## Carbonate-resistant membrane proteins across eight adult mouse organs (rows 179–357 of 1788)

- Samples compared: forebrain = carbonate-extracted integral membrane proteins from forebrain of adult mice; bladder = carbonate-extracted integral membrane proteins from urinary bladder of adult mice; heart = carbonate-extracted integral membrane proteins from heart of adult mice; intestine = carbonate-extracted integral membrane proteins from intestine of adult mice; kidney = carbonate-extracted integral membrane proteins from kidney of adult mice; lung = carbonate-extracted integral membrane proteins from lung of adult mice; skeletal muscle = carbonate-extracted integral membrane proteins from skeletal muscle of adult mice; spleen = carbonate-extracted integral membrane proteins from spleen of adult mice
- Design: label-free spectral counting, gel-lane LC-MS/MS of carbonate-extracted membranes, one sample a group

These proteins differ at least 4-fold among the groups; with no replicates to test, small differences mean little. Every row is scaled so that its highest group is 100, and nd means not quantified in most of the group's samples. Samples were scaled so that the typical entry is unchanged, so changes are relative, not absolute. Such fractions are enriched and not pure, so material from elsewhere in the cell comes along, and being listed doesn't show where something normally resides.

| symbol | forebrain | bladder | heart | intestine | kidney | lung | skeletal muscle | spleen |
| --- | --- | --- | --- | --- | --- | --- | --- | --- |
| Iqgap1 | nd | 46 | nd | 24 | 41 | 100 | 2 | 100 |
| Hhatl | 4 | nd | 64 | 7 | 1 | nd | 100 | nd |
| Ndufa7 | 28 | 10 | 100 | 16 | 35 | 11 | 59 | 19 |
| Cpt1a | 18 | 57 | 40 | 60 | 100 | 55 | 4 | 51 |
| Myh10 | 30 | 27 | 2 | nd | 24 | 100 | nd | 1 |
| Man2a1 | nd | 29 | 2 | 100 | 67 | 39 | 2 | 84 |
| Jph1 | 4 | 1 | 4 | 1 | nd | nd | 100 | nd |
| Cyp2c65 | nd | nd | nd | 100 | nd | 2 | nd | nd |
| Ndufb10 | 40 | 16 | 100 | 25 | 40 | 17 | 55 | 25 |
| Mep1b | nd | nd | nd | 74 | 100 | nd | 2 | nd |
| Atp2b4 | 100 | 68 | 30 | 28 | 21 | 30 | 15 | 23 |
| Cyp2j5 | nd | nd | nd | 9 | 100 | 2 | nd | nd |
| Cs | 79 | 29 | 96 | 16 | 22 | 16 | 100 | 16 |
| Lyn | 11 | 12 | 22 | 24 | 15 | 78 | 8 | 100 |
| Cyp4f14 | 2 | 12 | nd | 100 | 3 | 5 | nd | 5 |
| Itgb4 | nd | 44 | nd | 100 | nd | 1 | 4 | 9 |
| Abcg2 | 12 | 5 | 18 | 28 | 100 | 14 | 13 | 14 |
| Esyt1 | 8 | 80 | 49 | 66 | 24 | 99 | 72 | 100 |
| Pgm1 | 11 | 25 | 16 | nd | 1 | 11 | 100 | 1 |
| Ptprd | 100 | 4 | nd | 8 | 12 | 1 | nd | nd |
| Plxna1 | 100 | 7 | nd | 3 | nd | 25 | nd | 19 |
| Slc1a3 | 100 | 1 | nd | nd | nd | 1 | nd | 1 |
| Krt19 | 2 | 79 | 6 | 100 | 3 | 52 | 4 | 44 |
| Gap43 | 100 | 3 | nd | 3 | nd | 1 | nd | nd |
| Nefm | 100 | nd | nd | nd | nd | 1 | 30 | nd |
| Pc | 63 | 50 | 12 | 10 | 87 | 51 | 100 | 1 |
| Ndufs8 | 38 | 19 | 100 | 28 | 37 | 16 | 54 | 23 |
| Slmap | 24 | 100 | 59 | 67 | 19 | 21 | 33 | 26 |
| Krt20 | nd | 56 | nd | 100 | nd | 2 | nd | 1 |
| Cd36 | nd | 24 | 93 | 32 | 31 | 100 | 57 | 53 |
| Got2 | 100 | 38 | 78 | 14 | 45 | 25 | 84 | 22 |
| Krt18 | nd | 100 | nd | 41 | 1 | 29 | nd | 83 |
| Ktn1 | 50 | 65 | 100 | 40 | 7 | 48 | 36 | 45 |
| Ndufa4 | 16 | 15 | 100 | 23 | 36 | 10 | 51 | 15 |
| Casq2 | nd | nd | 100 | nd | nd | nd | 13 | nd |
| Dlat | 66 | 42 | 62 | 11 | 25 | 28 | 100 | 16 |
| Pbxip1 | nd | 16 | 6 | 3 | nd | nd | 100 | nd |
| Lmnb1 | 43 | 80 | 23 | 82 | 3 | 58 | 27 | 100 |
| Gprin1 | 100 | nd | nd | 1 | nd | nd | nd | nd |
| Rtn4 | 100 | 57 | 15 | 10 | 9 | 33 | 65 | 18 |
| Ndufb6 | 21 | 18 | 100 | 23 | 53 | 10 | 73 | 27 |
| Idh2 | 26 | 35 | 100 | 20 | 59 | 43 | 52 | 23 |
| Pdha1 | 75 | 26 | 61 | 1 | 17 | 14 | 100 | 11 |
| Ldha | 47 | 32 | 30 | 29 | 24 | 29 | 100 | 24 |
| Col6a2 | nd | 85 | 37 | 59 | 17 | 43 | 100 | 48 |
| Atl2 | 16 | 11 | 15 | 48 | 17 | 21 | 100 | 6 |
| Septin7 | 100 | 17 | 9 | 3 | 7 | 21 | 11 | 12 |
| Pde2a | 100 | 32 | nd | 1 | nd | 1 | nd | 13 |
| Lgals4 | nd | 1 | nd | 100 | nd | 1 | nd | 1 |
| Glg1 | 49 | 43 | 48 | 92 | 100 | 41 | 21 | 75 |
| C3 | nd | 42 | 55 | 3 | 47 | 100 | 30 | 50 |
| Bsn | 100 | nd | nd | nd | 1 | nd | nd | 1 |
| Slc4a10 | 100 | nd | nd | 4 | nd | nd | nd | nd |
| Ndufb7 | 18 | 16 | 100 | 15 | 28 | 7 | 37 | 18 |
| Atp5me | 20 | 13 | 100 | 15 | 23 | 12 | 28 | 13 |
| Ndufa5 | 28 | 21 | 100 | 22 | 40 | 10 | 42 | 18 |
| Ehhadh | nd | 4 | 2 | 75 | 100 | 1 | nd | 12 |
| Itga2b | nd | nd | 58 | nd | 1 | 47 | nd | 100 |
| Mttp | nd | nd | nd | 100 | 9 | nd | nd | nd |
| Ap2b1 | 100 | 30 | 14 | 19 | 21 | 42 | 12 | 36 |
| Lama3 | nd | 3 | nd | nd | nd | 100 | nd | nd |
| Cbr2 | nd | 19 | 16 | nd | nd | 100 | 9 | nd |
| Chdh | nd | 4 | nd | 44 | 100 | 6 | nd | 11 |
| Krt7 | 2 | 100 | 2 | 29 | nd | 50 | nd | 27 |
| Mrc1 | nd | 75 | 52 | 12 | nd | 58 | 97 | 100 |
| Lamc1 | nd | 86 | 32 | 12 | 9 | 100 | 79 | 9 |
| Dlg2 | 100 | 1 | nd | 2 | nd | nd | nd | 1 |
| Ckb | 100 | 47 | 5 | 15 | nd | 9 | nd | 5 |
| Stx1b | 100 | 1 | nd | nd | nd | nd | 2 | nd |
| Camk2b | 100 | 9 | 2 | 2 | nd | 3 | 46 | 4 |
| Rdx | 16 | 6 | 9 | nd | 100 | 40 | 26 | 3 |
| Gstm1 | 33 | 100 | 23 | 9 | 30 | 47 | 19 | 9 |
| Nid1 | 2 | 75 | 42 | 22 | 14 | 100 | 82 | 8 |
| Ehd1 | 16 | 39 | 100 | 82 | 52 | 98 | 49 | 89 |
| Mtnd4 | 42 | 27 | 100 | 29 | 41 | 17 | 66 | 23 |
| Ndufa8 | 35 | 24 | 100 | 35 | 43 | 14 | 46 | 27 |
| Hba-a1 | 26 | 28 | 100 | 17 | 32 | 99 | 49 | 60 |
| Mfn1 | 5 | 21 | 100 | 19 | 23 | 14 | 34 | 11 |
| Fmo1 | nd | 31 | 40 | 19 | 100 | 78 | 29 | 7 |
| Jph2 | nd | 31 | 63 | nd | nd | 1 | 100 | nd |
| Fbn1 | nd | 42 | 9 | 8 | nd | 22 | 100 | nd |
| Mdh2 | 88 | 33 | 72 | 26 | 32 | 29 | 100 | 22 |
| Gls | 100 | 15 | nd | nd | 2 | 3 | 2 | nd |
| Cyp2d26 | nd | 2 | nd | 100 | 42 | 1 | nd | nd |
| Nherf1 | 4 | nd | nd | 17 | 100 | 12 | nd | nd |
| Nrxn1 | 100 | nd | nd | nd | nd | 1 | nd | 1 |
| Lmna | 20 | 100 | 29 | 35 | 2 | 52 | 62 | 10 |
| Hrc | nd | nd | 100 | nd | nd | nd | 20 | nd |
| Ndufc2 | 29 | 23 | 100 | 27 | 38 | 9 | 70 | 32 |
| Pgk1 | 74 | 15 | 29 | 5 | 30 | 22 | 100 | 17 |
| Myl1 | nd | 6 | 7 | 2 | 2 | 4 | 100 | 3 |
| Folh1 | 16 | 3 | 2 | nd | 100 | 1 | 5 | 7 |
| Tgm2 | nd | 100 | 31 | 61 | 11 | 75 | 61 | 27 |
| Vcl | nd | 100 | 65 | 10 | 3 | 77 | 30 | 31 |
| Ap2a2 | 100 | 39 | 5 | 16 | 46 | 53 | 13 | 31 |
| Ncam2 | 100 | nd | nd | 6 | nd | nd | nd | nd |
| Lrp1 | 24 | 50 | 22 | 100 | nd | 27 | 8 | 38 |
| Lama5 | nd | 65 | nd | 2 | 6 | 100 | 3 | 1 |
| Maob | 62 | 45 | 100 | 95 | 19 | 80 | 69 | 26 |
| Mb | nd | nd | 100 | nd | nd | 4 | 61 | nd |
| Nlrx1 | 16 | 39 | 100 | 8 | 42 | 35 | 51 | 26 |
| Atp6v1h | 59 | 6 | nd | 5 | 100 | 9 | nd | 3 |
| Dld | 61 | 41 | 59 | 7 | 29 | 23 | 100 | 12 |
| Atp8a1 | 100 | 3 | 20 | 21 | nd | 70 | 13 | 59 |
| Ilvbl | 4 | 20 | nd | 100 | 39 | 16 | 5 | 20 |
| Alpl | 2 | 24 | 10 | 3 | 100 | nd | 16 | 4 |
| Apool | 15 | 38 | 100 | 41 | 61 | 40 | 55 | 57 |
| Atp5mf | 28 | 16 | 100 | 18 | 35 | 14 | 39 | 18 |
| Ckap4 | 62 | 86 | 90 | 86 | 30 | 100 | 21 | 79 |
| Cyp4v2 | nd | 3 | nd | 100 | nd | 16 | nd | 6 |
| B4galnt2 | nd | nd | nd | 100 | nd | 1 | nd | nd |
| Itpr3 | nd | 14 | nd | 100 | nd | 18 | nd | 32 |
| Lrrc7 | 100 | 2 | nd | 7 | 3 | 3 | nd | 6 |
| Slc3a2 | 96 | 33 | 23 | 100 | 74 | 35 | 48 | 67 |
| Cntnap2 | 100 | nd | nd | nd | 2 | 1 | nd | 2 |
| Shank3 | 100 | nd | nd | nd | 2 | 28 | nd | nd |
| Rab3a | 100 | 5 | 13 | 8 | 3 | 7 | 5 | 5 |
| Gja1 | 52 | 2 | 100 | 2 | nd | 1 | nd | 5 |
| Mpp1 | 4 | 5 | 100 | 71 | 34 | 73 | 13 | 75 |
| Abca3 | 6 | nd | nd | 2 | 44 | 100 | nd | 15 |
| Mgst1 | nd | 64 | 21 | 55 | 19 | 100 | 38 | 15 |
| Idh3b | 87 | 13 | 91 | 15 | 19 | 10 | 100 | 6 |
| Abcc9 | 6 | 5 | 39 | 2 | nd | nd | 100 | nd |
| Atp8b1 | nd | 15 | 3 | 100 | 2 | 1 | nd | 3 |
| Plxna4 | 100 | nd | nd | nd | nd | 1 | nd | 6 |
| Slc8a2 | 100 | 2 | nd | nd | nd | 1 | nd | nd |
| Ndufs7 | 32 | 22 | 100 | 26 | 38 | 16 | 74 | 32 |
| Epb42 | nd | nd | 100 | nd | nd | 83 | 8 | 83 |
| Mtnd5 | 28 | 27 | 100 | 26 | 38 | 12 | 74 | 29 |
| Ctnnd1 | 12 | 47 | 5 | 100 | 44 | 71 | nd | 29 |
| Mia3 | 20 | 29 | 26 | 100 | 52 | 33 | 17 | 39 |
| Dlst | 44 | 42 | 45 | 23 | 23 | 28 | 100 | 16 |
| Cnn1 | nd | 100 | nd | 12 | nd | 9 | nd | 6 |
| Nefl | 100 | 3 | nd | nd | nd | nd | 39 | nd |
| Scn2a | 100 | nd | nd | nd | nd | nd | 14 | nd |
| Alcam | 100 | 37 | nd | 42 | 12 | 79 | nd | 36 |
| Tfrc | 46 | 12 | 88 | 81 | 40 | 48 | 47 | 100 |
| Itgb2 | 12 | 17 | 21 | 44 | nd | 70 | 19 | 100 |
| Epb41 | nd | 14 | 91 | 4 | 19 | 98 | 39 | 100 |
| Myo1b | nd | 22 | nd | nd | nd | 100 | 3 | 8 |
| Mogat2 | nd | nd | nd | 100 | 2 | nd | nd | nd |
| Cox5a | 41 | 31 | 100 | 34 | 41 | 16 | 40 | 30 |
| Itgb1 | 12 | 100 | 73 | 90 | 64 | 95 | 42 | 89 |
| Ces1f | nd | 3 | nd | nd | 100 | 4 | nd | nd |
| Itgal | nd | nd | 3 | 20 | nd | 33 | nd | 100 |
| Ctnna1 | 37 | 54 | 38 | 85 | 63 | 100 | 3 | 22 |
| Coq8a | 4 | 5 | 55 | nd | 2 | 1 | 100 | 2 |
| Abcd1 | nd | 10 | 25 | 100 | 5 | 28 | nd | 34 |
| Gm49368 | 4 | 11 | nd | 47 | nd | 95 | 9 | 100 |
| Cyp2e1 | nd | 30 | 3 | 13 | 100 | 9 | 32 | nd |
| Tubb2a | 100 | 12 | 3 | 6 | 5 | 14 | 6 | 5 |
| Slc17a7 | 100 | nd | nd | nd | 2 | nd | nd | nd |
| Ckmt1 | 100 | 27 | 14 | 44 | 35 | 15 | 14 | nd |
| Rtn3 | 100 | 14 | 17 | 13 | 13 | 11 | 17 | 10 |
| Septin8 | 100 | 11 | 3 | nd | nd | 15 | 3 | 8 |
| Cycs | 44 | 19 | 100 | 13 | 46 | 12 | 61 | 5 |
| Cisd1 | 54 | 28 | 100 | 29 | 79 | 26 | 73 | 21 |
| Abcb8 | 23 | 14 | 100 | 31 | 40 | 12 | 67 | 16 |
| Uqcrq | 27 | 19 | 100 | 29 | 46 | 21 | 64 | 21 |
| Atp5mg | 33 | 23 | 100 | 31 | 48 | 21 | 52 | 23 |
| Atp13a1 | 25 | 53 | 3 | 100 | 74 | 31 | 15 | 74 |
| Retsat | nd | 2 | nd | 100 | 64 | 5 | nd | nd |
| Lama4 | nd | 100 | nd | 2 | nd | 43 | 9 | nd |
| Anxa6 | 21 | 100 | 45 | 15 | 6 | 78 | 79 | 66 |
| Cyp2a4 | nd | 2 | 3 | nd | 100 | 18 | nd | nd |
| Pdhb | 80 | 34 | 51 | 2 | 17 | 23 | 100 | 10 |
| Ces1d | nd | 34 | 87 | 13 | 98 | 89 | 100 | nd |
| Ap2a1 | 100 | 18 | nd | 2 | 6 | 28 | nd | 23 |
| Erlin2 | 56 | 63 | 23 | 100 | 81 | 59 | 30 | 67 |
| Abcc3 | nd | 20 | nd | 100 | 4 | 36 | 3 | 93 |
| Syk | nd | nd | nd | nd | nd | 2 | nd | 100 |
| Dock2 | nd | nd | nd | nd | nd | 2 | nd | 100 |
| Mylk | 2 | 100 | nd | 21 | 4 | 28 | 3 | 8 |
| Stom | 6 | 16 | 100 | 28 | 15 | 64 | 24 | 64 |
| Ddx5 | 2 | 26 | 3 | 15 | 4 | 9 | 3 | 100 |
| Syn2 | 100 | 6 | nd | nd | nd | nd | nd | nd |
| Septin5 | 100 | 6 | nd | 6 | nd | 2 | nd | nd |
| Dhrs7c | nd | nd | 20 | nd | nd | nd | 100 | nd |
| Rrbp1 | 15 | 63 | 23 | 66 | 6 | 100 | 15 | 39 |